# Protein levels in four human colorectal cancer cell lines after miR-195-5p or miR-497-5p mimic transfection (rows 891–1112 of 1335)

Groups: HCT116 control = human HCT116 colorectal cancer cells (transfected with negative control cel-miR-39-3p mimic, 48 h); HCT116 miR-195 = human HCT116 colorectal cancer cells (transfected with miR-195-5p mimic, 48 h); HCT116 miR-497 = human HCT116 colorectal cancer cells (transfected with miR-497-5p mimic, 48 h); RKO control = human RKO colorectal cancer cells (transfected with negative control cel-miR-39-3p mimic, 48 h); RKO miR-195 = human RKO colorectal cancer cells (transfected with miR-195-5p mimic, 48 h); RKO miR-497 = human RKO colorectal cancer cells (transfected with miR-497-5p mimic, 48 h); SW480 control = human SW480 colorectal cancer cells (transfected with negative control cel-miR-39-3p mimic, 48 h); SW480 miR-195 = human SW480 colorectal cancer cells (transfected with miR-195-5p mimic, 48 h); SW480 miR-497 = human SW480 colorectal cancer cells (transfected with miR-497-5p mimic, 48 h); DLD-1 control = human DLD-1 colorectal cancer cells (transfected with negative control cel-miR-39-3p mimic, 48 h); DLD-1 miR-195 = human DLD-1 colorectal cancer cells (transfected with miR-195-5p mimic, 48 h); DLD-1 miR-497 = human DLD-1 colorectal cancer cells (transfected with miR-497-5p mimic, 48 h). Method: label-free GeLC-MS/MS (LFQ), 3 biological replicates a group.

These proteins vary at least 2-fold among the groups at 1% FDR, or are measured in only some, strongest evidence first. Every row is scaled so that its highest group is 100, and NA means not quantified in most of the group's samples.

| gene | protein id | HCT116 control | HCT116 miR-195 | HCT116 miR-497 | RKO control | RKO miR-195 | RKO miR-497 | SW480 control | SW480 miR-195 | SW480 miR-497 | DLD-1 control | DLD-1 miR-195 | DLD-1 miR-497 |
| --- | --- | --- | --- | --- | --- | --- | --- | --- | --- | --- | --- | --- | --- |
| VPS35 | Q96QK1 | 85 | 100 | 93 | 45 | 55 | 51 | 77 | 95 | 89 | 73 | 90 | 88 |
| AASDHPPT | Q9NRN7 | 64 | 52 | 44 | 99 | 83 | 90 | 96 | 100 | 96 | 69 | 68 | 62 |
| HMGB3 | O15347 | 99 | 96 | 98 | 53 | 49 | 50 | 92 | 86 | 100 | 60 | 63 | 60 |
| SLC38A2 | Q96QD8 | 96 | 99 | 100 | 40 | 47 | 51 | NA | NA | 49 | NA | NA | NA |
| ACSF2 | Q96CM8 | NA | NA | NA | NA | NA | 34 | NA | NA | 36 | 78 | 100 | 93 |
| NCLN | Q969V3 | 83 | 100 | 97 | 42 | 59 | 57 | 76 | 86 | 86 | 70 | 71 | 68 |
| PLOD3 | O60568 | 46 | 39 | 40 | 50 | 60 | 63 | 84 | 100 | 79 | 49 | 46 | 47 |
| KIF11 | P52732 | 99 | 45 | 41 | 86 | 54 | 49 | 89 | 74 | 67 | 100 | 80 | 72 |
| ZNRD2 | O60232 | 95 | 67 | 62 | 100 | 74 | 77 | 91 | 70 | 76 | 42 | 34 | 40 |
| PSME1 | Q06323 | 46 | 63 | 70 | 66 | 71 | 74 | 82 | 90 | 100 | 87 | 79 | 94 |
| ACP1 | P24666 | 46 | 47 | 50 | 63 | 54 | 53 | 90 | 99 | 100 | 82 | 91 | 92 |
| RALB | P11234 | 34 | 36 | 32 | 46 | 45 | 52 | 41 | 61 | 51 | 83 | 89 | 100 |
| NUTF2 | P61970 | 73 | 86 | 84 | 84 | 83 | 100 | 38 | 45 | 42 | 69 | 82 | 72 |
| ANLN | Q9NQW6 | 34 | NA | NA | NA | NA | NA | 100 | 43 | 32 | 38 | NA | NA |
| ENO2/ENO3 | P09104 | 48 | 44 | 47 | 87 | 100 | 99 | 69 | 73 | 78 | NA | 13 | 14 |
| PDCD6 | O75340 | 66 | 85 | 81 | 50 | 55 | 62 | 78 | 89 | 100 | 80 | 91 | 92 |
| NUB1 | Q9Y5A7 | 49 | 68 | 61 | 46 | 52 | 58 | NA | 28 | 23 | 88 | 92 | 100 |
| TRMT1L | Q7Z2T5 | 62 | 100 | 93 | 52 | 57 | 67 | 48 | 45 | 34 | 49 | 64 | 68 |
| ZFPL1 | O95159 | 50 | 45 | 50 | 46 | 48 | 48 | 88 | 87 | 84 | 87 | 100 | 83 |
| UCK2 | Q9BZX2 | 100 | 55 | 67 | 98 | 76 | 55 | 81 | 71 | 65 | 41 | 36 | 41 |
| TBRG4 | Q969Z0 | 75 | 59 | 64 | 69 | 80 | 82 | 96 | 100 | 97 | 55 | 45 | 46 |
| LAMTOR1 | Q6IAA8 | 38 | 31 | 33 | 60 | 50 | 55 | 94 | 83 | 100 | 56 | 53 | 58 |
| XPOT | O43592 | 82 | 81 | 81 | 57 | 46 | 48 | 91 | 100 | 97 | NA | 45 | 38 |
| FLOT1 | O75955 | 58 | 66 | 57 | 83 | 92 | 100 | 41 | 53 | 50 | 67 | 67 | 67 |
| ALG5 | Q9Y673 | 29 | NA | NA | NA | NA | NA | 100 | 74 | 89 | NA | NA | NA |
| GAPVD1 | Q14C86 | 39 | 69 | 52 | 64 | 100 | 77 | 43 | 44 | 38 | 39 | 40 | 34 |
| HECTD1 | Q9ULT8 | 100 | 62 | 59 | 79 | 64 | 67 | 36 | 32 | 46 | 74 | 57 | 71 |
| CSRP1 | P21291 | 48 | 53 | 50 | 74 | 78 | 95 | 59 | 66 | 66 | 87 | 89 | 100 |
| SUCLG1 | P53597 | 44 | 50 | 61 | 54 | 48 | 54 | 83 | 92 | 100 | 71 | 68 | 70 |
| AP2M1 | Q96CW1 | 45 | 35 | 43 | 47 | 48 | 52 | 51 | 50 | 49 | 100 | 74 | 79 |
| HPRT1 | P00492 | 48 | 59 | 58 | 70 | 74 | 60 | 93 | 91 | 100 | 62 | 59 | 68 |
| OCIAD1 | Q9NX40 | 87 | 97 | 100 | 62 | 67 | 66 | 47 | 48 | 49 | 72 | 70 | 72 |
| PPA2 | Q9H2U2 | 53 | 67 | 74 | 66 | 65 | 76 | NA | 34 | 44 | 76 | 88 | 100 |
| STIM1 | Q13586 | NA | NA | 26 | 27 | 51 | NA | 99 | 92 | 100 | 54 | 50 | 22 |
| UBL4A | P11441 | 50 | 45 | 37 | 68 | 63 | 73 | 100 | 87 | 76 | 44 | 45 | 44 |
| TSFM | P43897 | 53 | 61 | 59 | 100 | 94 | 87 | 71 | 82 | 77 | 49 | 48 | 50 |
| DNAJC7 | Q99615 | 100 | 91 | 92 | 57 | 52 | 49 | 78 | 81 | 75 | 86 | 85 | 86 |
| DHCR7 | Q9UBM7 | 59 | 58 | 58 | NA | NA | NA | 90 | 100 | 88 | 39 | 44 | 44 |
| PPM1B | O75688 | 42 | 46 | 50 | 59 | 63 | 64 | 73 | 78 | 74 | 95 | 96 | 100 |
| ECI1 | P42126 | 62 | 83 | 100 | NA | 44 | 48 | 46 | 59 | 60 | 52 | 49 | 54 |
| NOM1 | Q5C9Z4 | 86 | 69 | 65 | 67 | 78 | 100 | 64 | 79 | 71 | 38 | 38 | 38 |
| GOLM1 | Q8NBJ4 | 47 | 63 | 69 | 93 | 95 | 100 | NA | NA | NA | 38 | 37 | 40 |
| PARN | O95453 | 90 | 99 | 100 | 66 | 68 | 72 | 54 | 46 | 62 | 69 | 74 | 85 |
| CALM3/CALM2/CALM1 | P0DP25 | 63 | 51 | 51 | 52 | 39 | 49 | 60 | 56 | 54 | 100 | 77 | 81 |
| VDAC3 | Q9Y277 | 67 | 96 | 93 | 98 | 100 | 82 | 53 | 47 | 58 | 56 | 45 | 58 |
| DARS2 | Q6PI48 | 56 | 67 | 81 | 41 | 46 | 46 | 80 | 76 | 100 | 40 | 41 | 35 |
| EIF2B4 | Q9UI10 | 71 | 68 | 70 | 45 | 52 | 53 | 86 | 100 | 85 | 73 | 88 | 77 |
| ATP6V1C1 | P21283 | 37 | 47 | 55 | 88 | 100 | 92 | 46 | 73 | 57 | NA | 44 | 34 |
| XPO7 | Q9UIA9 | 45 | 45 | 43 | 84 | 76 | 77 | 99 | 100 | 91 | 68 | 72 | 66 |
| APP | P05067 | 23 | NA | NA | 33 | 34 | NA | 100 | 66 | 46 | 37 | 40 | 32 |
| PPP2R1B | P30154 | 49 | 47 | 51 | 61 | 61 | 61 | 97 | 85 | 100 | 83 | 97 | 87 |
| RNF40 | O75150 | 100 | 95 | 90 | 94 | 88 | 94 | 57 | 41 | 55 | 66 | 71 | 67 |
| SOD2 | P04179 | 63 | 55 | 59 | 63 | 56 | 60 | 45 | 50 | 57 | 89 | 99 | 100 |
| DIP2B/DIP2A | Q9P265 | 43 | 50 | 56 | 43 | 40 | 54 | 75 | 70 | 84 | 73 | 85 | 100 |
| ERGIC1 | Q969X5 | 78 | 94 | 100 | 76 | 84 | 72 | 55 | 60 | 64 | 41 | 46 | 45 |
| POLR1G | O15446 | 100 | 78 | 98 | NA | NA | NA | 44 | 44 | 42 | 37 | 43 | 48 |
| SLC25A1 | P53007 | 35 | 100 | 92 | 66 | 49 | 44 | 30 | 29 | 36 | 61 | 49 | 78 |
| WDR74 | Q6RFH5 | 100 | 71 | 71 | 40 | 41 | 34 | 44 | 44 | 37 | 36 | 34 | 34 |
| STAM | Q92783 | 48 | 55 | 50 | 83 | 95 | 100 | 47 | 54 | 51 | 70 | 67 | 71 |
| ISOC1 | Q96CN7 | 95 | 98 | 81 | 53 | 43 | 46 | 84 | 88 | 100 | 77 | 47 | 56 |
| GIT2 | Q14161 | 50 | 65 | 63 | 79 | 100 | 95 | NA | 50 | 50 | 43 | 54 | 44 |
| CALU | O43852 | 52 | 52 | 49 | 100 | 86 | 98 | 59 | 62 | 61 | 68 | 63 | 62 |
| ATP6V1E1/ATP6V1E2 | P36543 | 39 | 40 | 40 | 70 | 64 | 72 | 93 | 76 | 100 | 63 | 67 | 72 |
| MCTS1 | Q9ULC4 | 53 | 48 | 47 | 47 | 38 | 59 | 100 | 83 | 90 | 59 | 63 | 63 |
| CRAT | P43155 | NA | 44 | 43 | 74 | 93 | 88 | 62 | 43 | 43 | 90 | 88 | 100 |
| SCAMP1 | O15126 | 65 | 92 | 100 | 73 | 97 | 80 | 68 | 79 | 88 | 42 | 50 | 49 |
| SERPINB6 | P35237 | 67 | 85 | 87 | 77 | 89 | 100 | 58 | 63 | 69 | 48 | 53 | 56 |
| CAPNS1 | P04632 | 44 | 58 | 60 | 58 | 64 | 60 | 69 | 67 | 73 | 79 | 84 | 100 |
| TUT1 | Q9H6E5 | 100 | 43 | 52 | 33 | 32 | 34 | NA | NA | NA | 35 | NA | NA |
| KRR1 | Q13601 | 44 | 55 | 48 | 100 | 91 | 88 | 35 | 29 | 31 | 40 | 44 | 35 |
| DFFA | O00273 | 82 | 100 | 93 | 64 | 64 | 66 | 58 | 57 | 59 | 47 | 59 | 53 |
| GPRC5A | Q8NFJ5 | NA | NA | NA | NA | NA | NA | 38 | NA | 50 | 76 | 88 | 100 |
| UQCRH | P07919 | 100 | 100 | 85 | 65 | 77 | 70 | 54 | 46 | 45 | 59 | 56 | 59 |
| GMDS | O60547 | NA | NA | NA | 36 | NA | NA | 83 | 100 | 100 | NA | 68 | NA |
| TIMM13 | Q9Y5L4 | 24 | 25 | NA | 37 | 36 | 39 | 100 | 69 | 62 | 37 | 35 | 34 |
| LRRC40 | Q9H9A6 | 47 | 41 | 47 | 93 | 89 | 82 | 42 | 42 | 42 | 76 | 69 | 100 |
| TRIP12 | Q14669 | 98 | 95 | 100 | 84 | 95 | 97 | 58 | 47 | 54 | 87 | 81 | 80 |
| ACTL6A/ACTL6B | O96019 | 67 | 69 | 69 | 50 | 54 | 52 | 96 | 95 | 100 | 61 | 65 | 59 |
| DDX50 | Q9BQ39 | 50 | 54 | 46 | 100 | 96 | 92 | 69 | 64 | 57 | 63 | 61 | 61 |
| RNF2 | Q99496 | 99 | 98 | 100 | 72 | 81 | 91 | 37 | 43 | 42 | 43 | NA | 34 |
| CALD1 | Q05682 | 75 | 92 | 100 | 41 | 73 | 85 | 62 | 68 | 69 | NA | NA | NA |
| PTER | Q96BW5 | 63 | 93 | 100 | 49 | 62 | 73 | 30 | 39 | 45 | 54 | 51 | 53 |
| ADSS2/ADSS1 | P30520 | 100 | 65 | 58 | 75 | 62 | 56 | 63 | 55 | 47 | 92 | 72 | 65 |
| FLYWCH2/FLYWCH1 | Q96CP2 | 33 | 45 | 50 | 91 | 100 | 95 | NA | NA | NA | 40 | 46 | 47 |
| DNAJC9 | Q8WXX5 | 100 | 67 | 75 | 74 | 53 | 44 | 78 | 71 | 72 | 84 | 62 | 63 |
| AP1M1 | Q9BXS5 | 98 | 99 | 88 | 47 | 60 | 65 | 92 | 95 | 100 | 96 | 94 | 96 |
| VPS26A | O75436 | 67 | 88 | 99 | 50 | 48 | 49 | 78 | 100 | 96 | 84 | 82 | 86 |
| ARPC2 | O15144 | 49 | 69 | 68 | 100 | 98 | 94 | 72 | 80 | 79 | 79 | 78 | 95 |
| FKBP8 | Q14318 | 49 | 52 | 53 | 60 | 100 | 74 | 46 | 45 | 52 | 45 | 44 | 52 |
| SH3PXD2B | A1X283 | 71 | 87 | 100 | 46 | 49 | 55 | NA | NA | NA | 38 | 46 | 59 |
| ACAD9 | Q9H845 | 57 | 73 | 75 | 45 | 51 | 49 | 90 | 83 | 91 | 92 | 100 | 95 |
| ILVBL | A1L0T0 | 81 | 76 | 76 | 48 | 46 | 54 | 47 | 51 | 58 | 100 | 89 | 85 |
| M6PR | P20645 | 63 | 45 | 52 | 74 | 66 | 69 | 91 | 93 | 100 | 74 | 68 | 74 |
| SLC25A22/SLC25A18 | Q9H936 | 36 | 35 | 37 | 42 | NA | NA | 61 | 36 | 35 | 100 | 71 | 86 |
| NPLOC4 | Q8TAT6 | 100 | 84 | 87 | 65 | 66 | 62 | 44 | 50 | 51 | 48 | 51 | 48 |
| PIK3C3 | Q8NEB9 | NA | NA | NA | 64 | 63 | 100 | 24 | 21 | 23 | 33 | 32 | 35 |
| CARS1 | P49589 | 59 | 68 | 68 | 53 | 54 | 46 | 72 | 85 | 86 | 97 | 94 | 100 |
| F11R | Q9Y624 | NA | 41 | 40 | NA | NA | NA | 41 | 42 | 50 | 100 | 98 | 92 |
| HIBADH | P31937 | NA | NA | 39 | NA | NA | NA | 79 | 79 | 100 | 51 | 56 | 61 |
| CHP1 | Q99653 | 80 | 69 | 53 | 84 | 62 | 73 | 51 | 40 | 49 | 100 | 98 | 93 |
| RANBP3 | Q9H6Z4 | 100 | 90 | 75 | 82 | 71 | 66 | 50 | 49 | 45 | 57 | 61 | 59 |
| MSH6 | P52701 | 56 | 56 | 54 | 52 | 45 | 50 | 100 | 82 | 78 | NA | NA | NA |
| PVR | P15151 | 66 | 73 | 79 | 86 | 86 | 100 | 50 | 52 | 47 | 69 | 71 | 79 |
| C11orf54 | Q9H0W9 | 48 | 68 | 61 | 36 | 41 | 40 | 85 | 77 | 100 | 98 | 89 | 94 |
| GBF1 | Q92538 | 100 | 76 | 67 | 40 | 46 | 39 | 45 | 38 | 41 | 85 | 72 | 62 |
| YLPM1 | P49750 | 94 | 88 | 100 | 48 | 47 | 56 | 66 | 77 | 63 | 45 | 46 | 49 |
| AAK1 | Q2M2I8 | NA | NA | NA | 41 | 34 | 33 | NA | NA | 35 | 86 | 87 | 100 |
| SMS | P52788 | 71 | 71 | 69 | 100 | 98 | 96 | 70 | 79 | 73 | 50 | 55 | 55 |
| MOSPD2 | Q8NHP6 | NA | NA | 31 | NA | NA | NA | NA | 35 | 55 | 54 | 59 | 100 |
| RPA3 | P35244 | 100 | 85 | 94 | 42 | 44 | 42 | 67 | 61 | 50 | 36 | 39 | NA |
| RHOB | P62745 | NA | 28 | 33 | NA | NA | NA | 52 | 100 | 60 | 32 | 40 | 42 |
| NEBL | O76041 | NA | NA | NA | NA | NA | NA | 90 | 100 | 100 | 41 | 47 | 51 |
| DRG2 | P55039 | NA | 38 | 40 | 59 | 61 | 60 | 90 | 100 | 89 | 83 | 77 | 80 |
| OGT | O15294 | 85 | 75 | 68 | 86 | 98 | 100 | 49 | 57 | 44 | 56 | 55 | 48 |
| APPL1 | Q9UKG1 | 46 | 54 | 57 | 54 | 69 | 82 | 82 | 95 | 100 | 49 | 46 | 45 |
| SEC61A1/SEC61A2 | P61619 | 39 | 42 | 42 | 98 | 90 | 100 | 65 | 56 | 53 | 96 | 89 | 88 |
| CLTB | P09497 | 24 | 47 | 58 | 60 | 65 | 67 | 70 | 100 | 92 | 39 | 57 | 51 |
| SNAP29 | O95721 | 49 | 55 | 57 | 54 | 60 | 62 | 73 | 87 | 83 | 78 | 89 | 100 |
| SMARCA4 | P51532 | 100 | 100 | 99 | 57 | 49 | 52 | 71 | 71 | 57 | 88 | 74 | 75 |
| GSTK1 | Q9Y2Q3 | 50 | 56 | 58 | 63 | 74 | 81 | 65 | 78 | 89 | 74 | 83 | 100 |
| GCLM | P48507 | 72 | 81 | 84 | 55 | 49 | 50 | 75 | 78 | 76 | 93 | 100 | 100 |
| PAWR | Q96IZ0 | 46 | 44 | 50 | 67 | 56 | 52 | 76 | 92 | 100 | 72 | 67 | 62 |
| GLTP | Q9NZD2 | NA | NA | NA | 78 | 100 | 92 | 30 | NA | NA | NA | 46 | NA |
| PARD3 | Q8TEW0 | 33 | 44 | 46 | 88 | 90 | 100 | 47 | 57 | 48 | 39 | 41 | 43 |
| NIF3L1 | Q9GZT8 | 94 | 94 | 100 | 44 | 56 | 65 | 67 | 73 | 85 | 80 | 78 | 73 |
| PYCR3 | Q53H96 | NA | NA | 40 | 100 | 94 | 73 | 44 | NA | NA | 74 | 82 | 74 |
| ARPC1A | Q92747 | 35 | 57 | 53 | 99 | 100 | 96 | 61 | 75 | 74 | 54 | 68 | 61 |
| CNN3 | Q15417 | 52 | 57 | 60 | 92 | 91 | 100 | NA | NA | NA | 84 | 93 | 100 |
| BIRC6 | Q9NR09 | 30 | 34 | 32 | 73 | 64 | 62 | 57 | 71 | 57 | 100 | 100 | 94 |
| NAPRT | Q6XQN6 | NA | NA | NA | 74 | 100 | 85 | 47 | 43 | 43 | 91 | 95 | 95 |
| CYB5A | P00167 | NA | NA | NA | 54 | 46 | 49 | 41 | 41 | 46 | 74 | 91 | 100 |
| GTF3C4 | Q9UKN8 | 72 | 61 | 64 | 100 | 93 | 73 | 44 | 44 | 44 | NA | NA | NA |
| MT-CO2 | P00403 | 89 | 90 | 100 | 57 | 61 | 69 | 77 | 69 | 85 | 54 | 47 | NA |
| DBI | P07108 | 45 | 54 | 58 | 76 | 61 | 75 | 89 | 100 | 95 | 83 | 93 | 94 |
| PREP | P48147 | 94 | 100 | 100 | 72 | 75 | 73 | 43 | 62 | 63 | 64 | 74 | 78 |
| RTKN | Q9BST9 | NA | NA | NA | NA | 29 | NA | 77 | 84 | 100 | 38 | 57 | 43 |
| THYN1 | Q9P016 | 52 | 53 | 44 | 52 | 49 | 43 | 100 | 100 | 92 | NA | NA | NA |
| SMPDL3B | Q92485 | NA | 30 | NA | NA | NA | NA | NA | NA | NA | 62 | 74 | 100 |
| VAPB | O95292 | 40 | 53 | 57 | 90 | 69 | 64 | 81 | 85 | 74 | 100 | 88 | 86 |
| ADK | P55263 | 39 | 62 | 53 | 47 | 53 | 56 | 48 | 57 | 68 | 100 | 100 | 86 |
| B2M | P61769 | NA | 37 | NA | 18 | 51 | 39 | 100 | 69 | 59 | NA | NA | NA |
| CDC42BPB | Q9Y5S2 | 65 | 65 | 79 | 42 | 50 | 80 | 45 | 50 | 56 | 100 | 96 | 91 |
| BCL10 | O95999 | NA | NA | NA | 71 | 100 | 89 | NA | NA | NA | NA | NA | 31 |
| PTPN12 | Q05209 | 41 | 42 | 44 | NA | NA | NA | 100 | 95 | 88 | NA | NA | NA |
| GXYLT1 | Q4G148 | NA | NA | NA | 52 | 96 | 80 | NA | 41 | 51 | 82 | 100 | 91 |
| PINX1/SOX7 | Q96BK5 | 100 | 87 | 84 | 65 | 68 | 63 | 63 | 54 | 49 | 98 | 92 | 98 |
| PPP1CB | P62140 | 54 | 58 | 58 | 51 | 47 | 54 | 100 | 82 | 88 | 90 | 78 | 77 |
| CDK11B/CDK11A | P21127 | 91 | 97 | 94 | 49 | 61 | 59 | 75 | 73 | 66 | 92 | 94 | 100 |
| RAB3GAP2 | Q9H2M9 | 65 | 67 | 74 | 85 | 83 | 100 | 49 | 50 | 52 | 80 | 74 | 82 |
| VPS4A | Q9UN37 | 74 | 48 | 42 | 100 | 68 | 86 | 53 | 42 | NA | 83 | 56 | 54 |
| ATXN2 | Q99700 | 77 | 76 | 72 | 89 | 96 | 100 | 46 | 43 | 47 | 57 | 44 | 56 |
| IVD | P26440 | NA | NA | 40 | 74 | 93 | 100 | 62 | 66 | 63 | 56 | 55 | 64 |
| SRSF5 | Q13243 | 59 | 58 | 65 | 75 | 80 | 83 | 63 | 50 | 53 | 98 | 89 | 100 |
| DDX20 | Q9UHI6 | 89 | 100 | 99 | 68 | 71 | 73 | 52 | 55 | 46 | 55 | 57 | 50 |
| RTRAF | Q9Y224 | 48 | 57 | 61 | 73 | 76 | 81 | 77 | 77 | 72 | 100 | 92 | 100 |
| LSM14A | Q8ND56 | 62 | 79 | 88 | 40 | 40 | 35 | 66 | 100 | 67 | 28 | 41 | 33 |
| NDRG3 | Q9UGV2 | 58 | 84 | 65 | 42 | 50 | NA | 75 | 89 | 82 | 66 | 100 | 68 |
| FAM114A2 | Q9NRY5 | 49 | 48 | 48 | 80 | 100 | 90 | NA | NA | NA | 39 | 41 | 42 |
| DUSP12 | Q9UNI6 | 94 | 100 | 75 | 95 | 82 | 84 | NA | 45 | 47 | 93 | 91 | 89 |
| ZNF512 | Q96ME7 | 41 | 47 | 100 | 18 | 32 | 58 | 15 | 24 | 31 | NA | NA | NA |
| COX6C | P09669 | 92 | 90 | 87 | 100 | 81 | 99 | 66 | 53 | 72 | 51 | 49 | 51 |
| DDT/DDTL | P30046 | 80 | 89 | 83 | 81 | 89 | 100 | 46 | 47 | 45 | 82 | 86 | 93 |
| EXOSC7 | Q15024 | 87 | 100 | 87 | 95 | 84 | 92 | 77 | 88 | 89 | 45 | 45 | 67 |
| DPF2 | Q92785 | NA | 98 | 100 | NA | NA | NA | NA | NA | NA | NA | 38 | NA |
| RNF20 | Q5VTR2 | 100 | 89 | 91 | 83 | 76 | 78 | 53 | 60 | 50 | 60 | 62 | 54 |
| HDHD2 | Q9H0R4 | NA | NA | 55 | NA | 41 | 40 | NA | NA | NA | 71 | 85 | 100 |
| ARHGEF1 | Q92888 | 66 | 78 | 57 | 74 | 88 | 100 | 44 | 44 | 50 | 54 | 66 | 61 |
| FAM136A | Q96C01 | 44 | 62 | 68 | 45 | 51 | 62 | 81 | 100 | 92 | 66 | 84 | 90 |
| SLC29A1 | Q99808 | 100 | 100 | 88 | 49 | 51 | 44 | 32 | 24 | 31 | 58 | 35 | 28 |
| FNBP1L | Q5T0N5 | NA | 38 | 44 | 39 | 50 | 44 | 52 | 75 | NA | 89 | 100 | 86 |
| TNFRSF10A | O00220 | 39 | 35 | 44 | NA | 50 | 42 | 100 | 87 | 81 | NA | NA | NA |
| PDHA1/PDHA2 | P08559 | 64 | 71 | 79 | 80 | 100 | 91 | 58 | 62 | 79 | 46 | 50 | 42 |
| ATP6V1G1/ATP6V1G2 | O75348 | 30 | 27 | 34 | 35 | 54 | 65 | 43 | 100 | 94 | 36 | 28 | 31 |
| PQBP1 | O60828 | 79 | 49 | 56 | 52 | 49 | 52 | 100 | 90 | 72 | 78 | 58 | 72 |
| CFL2 | Q9Y281 | 63 | 64 | 64 | 53 | 55 | 68 | 49 | 50 | 56 | 59 | 81 | 100 |
| SSR4 | P51571 | 55 | 57 | 49 | 95 | 100 | 96 | 48 | 56 | 63 | 82 | 86 | 77 |
| GCLC | P48506 | 84 | 83 | 84 | 50 | 50 | 58 | 51 | 47 | 55 | 100 | 89 | 97 |
| OTUD6B | Q8N6M0 | 47 | 59 | 54 | 88 | 91 | 100 | 47 | 46 | 43 | 41 | 48 | 47 |
| NDUFV3 | P56181 | 55 | 98 | 89 | 67 | 74 | 100 | 66 | 68 | 84 | 37 | 26 | 33 |
| LANCL1 | O43813 | 100 | 95 | 98 | NA | NA | 43 | 66 | 66 | 73 | NA | 61 | 60 |
| GUK1 | Q16774 | NA | NA | 41 | 67 | 67 | 61 | 61 | 59 | 61 | 77 | 86 | 100 |
| ELOC | Q15369 | 61 | 55 | 48 | 85 | 91 | 100 | 44 | 45 | 49 | 55 | 55 | 60 |
| EXOC4 | Q96A65 | 48 | 51 | 56 | 63 | 81 | 78 | 100 | 98 | 95 | 39 | 56 | 54 |
| SNX1 | Q13596 | 77 | 75 | 81 | 75 | 77 | 77 | 80 | 100 | 100 | 49 | 46 | 53 |
| SYMPK | Q92797 | 80 | 85 | 100 | 41 | 51 | 57 | 65 | 57 | 63 | 62 | 64 | 68 |
| MGST1 | P10620 | 33 | 31 | 36 | 70 | 97 | 100 | NA | NA | NA | NA | NA | NA |
| REPIN1 | Q9BWE0 | NA | NA | NA | 92 | 91 | 100 | 43 | 50 | 49 | 84 | 74 | 72 |
| HAGH | Q16775 | 57 | 65 | 84 | 84 | 100 | 95 | 58 | 62 | 68 | 48 | 44 | 54 |
| FTSJ3 | Q8IY81 | 100 | 75 | 74 | 69 | 65 | 73 | 56 | 58 | 42 | 71 | 74 | 77 |
| PRPF3 | O43395 | 100 | 83 | 100 | 66 | 70 | 69 | 51 | 44 | 48 | 73 | 73 | 76 |
| SEPTIN10 | Q9P0V9 | 76 | 72 | 70 | 80 | 100 | 88 | 52 | 57 | 49 | 94 | 100 | 95 |
| CSTF3 | Q12996 | 70 | 59 | 65 | 56 | 50 | 48 | 100 | 73 | 71 | 85 | 82 | 72 |
| DDX10 | Q13206 | 87 | 68 | 65 | 86 | 100 | 96 | 72 | 77 | 61 | 51 | 49 | 46 |
| CDK5RAP3 | Q96JB5 | 42 | 35 | NA | 41 | 49 | 53 | 43 | 45 | 44 | 82 | 100 | 95 |
| SULT1A1/SULT1A2 | P50225 | 58 | 84 | 100 | NA | NA | NA | NA | 38 | 38 | 66 | 73 | 74 |
| NCOA4 | Q13772 | 37 | 42 | NA | NA | NA | NA | 92 | 100 | 92 | NA | NA | NA |
| ZMPSTE24 | O75844 | 44 | 46 | 46 | 48 | NA | NA | 51 | 43 | 56 | 93 | 100 | 93 |
| STK24 | Q9Y6E0 | 49 | 54 | 57 | 61 | 67 | 63 | 84 | 94 | 100 | 56 | 59 | 53 |
| GLUL | P15104 | NA | NA | 37 | NA | NA | NA | 61 | 86 | 100 | NA | NA | NA |
| FARSA | Q9Y285 | 94 | 100 | 95 | 56 | 74 | 64 | 47 | 60 | 65 | 78 | 67 | 64 |
| NUP188 | Q5SRE5 | 96 | 70 | 71 | 100 | 68 | 67 | 64 | 55 | 46 | 49 | 44 | 45 |
| MTPAP | Q9NVV4 | 45 | 75 | 68 | 71 | 86 | 100 | 44 | 42 | 41 | 45 | 61 | 39 |
| ABCF3 | Q9NUQ8 | 93 | 67 | NA | 100 | 67 | 73 | 76 | 59 | 56 | 68 | 52 | 43 |
| CCDC6 | Q16204 | 60 | 74 | 65 | 51 | 52 | 58 | NA | NA | 46 | 97 | 100 | 87 |
| SP100/SP140L | P23497 | 40 | 56 | 54 | 94 | 100 | 88 | NA | NA | NA | 35 | 60 | NA |
| ACAP2 | Q15057 | 53 | 63 | 69 | 70 | 83 | 100 | 57 | NA | 61 | NA | NA | 34 |
| TELO2 | Q9Y4R8 | NA | 45 | 41 | 100 | 57 | 64 | 43 | NA | NA | 38 | 44 | NA |
| CD81 | P60033 | 47 | 56 | 46 | 59 | 62 | 65 | 71 | 72 | 86 | 81 | 100 | 85 |
| AUP1 | Q9Y679 | 70 | 64 | 59 | 50 | 43 | 57 | 100 | 91 | 79 | 65 | 62 | 57 |
| NPM3 | O75607 | 87 | 100 | 91 | 72 | 75 | 66 | 44 | 45 | 40 | 55 | 55 | 60 |
| RAVER1 | Q8IY67 | 87 | 97 | 100 | 43 | 46 | 44 | 62 | 67 | 70 | 61 | 70 | 55 |
| DHRS4/DHRS4L2/DHRS4L1 | Q9BTZ2 | 63 | 80 | 68 | 43 | 44 | 49 | 100 | 100 | 89 | NA | NA | NA |
| ANKFY1 | Q9P2R3 | 47 | 72 | 59 | 76 | 77 | 82 | 91 | 84 | 84 | 93 | 100 | 97 |
| NUDT1 | P36639 | 45 | NA | 51 | 58 | 62 | 61 | 96 | 100 | 81 | 44 | NA | NA |
| EXOSC4 | Q9NPD3 | 68 | 80 | 76 | 95 | 99 | 100 | 84 | 84 | 94 | 51 | 49 | 51 |
| DHFR/DHFR2 | P00374 | NA | NA | NA | 39 | NA | NA | 55 | NA | 46 | 100 | 83 | 75 |
| CLNS1A | P54105 | 57 | 57 | 46 | 100 | 75 | 71 | 93 | 83 | 82 | 61 | 63 | 67 |
| YKT6 | O15498 | 60 | 62 | 69 | 59 | 60 | 49 | 95 | 97 | 100 | 53 | 52 | 60 |
| LRCH1 | Q9Y2L9 | NA | NA | NA | NA | NA | 47 | 93 | 83 | 100 | NA | 32 | NA |
| HARS2 | P49590 | 93 | 100 | 82 | 51 | 46 | 48 | 62 | 56 | 50 | NA | NA | NA |
| TOP2B | Q02880 | 54 | 63 | 69 | 67 | 85 | 100 | 40 | 53 | 50 | 41 | NA | 47 |
| CTSL | P07711 | NA | NA | NA | 100 | 84 | 76 | 39 | 42 | 36 | NA | NA | NA |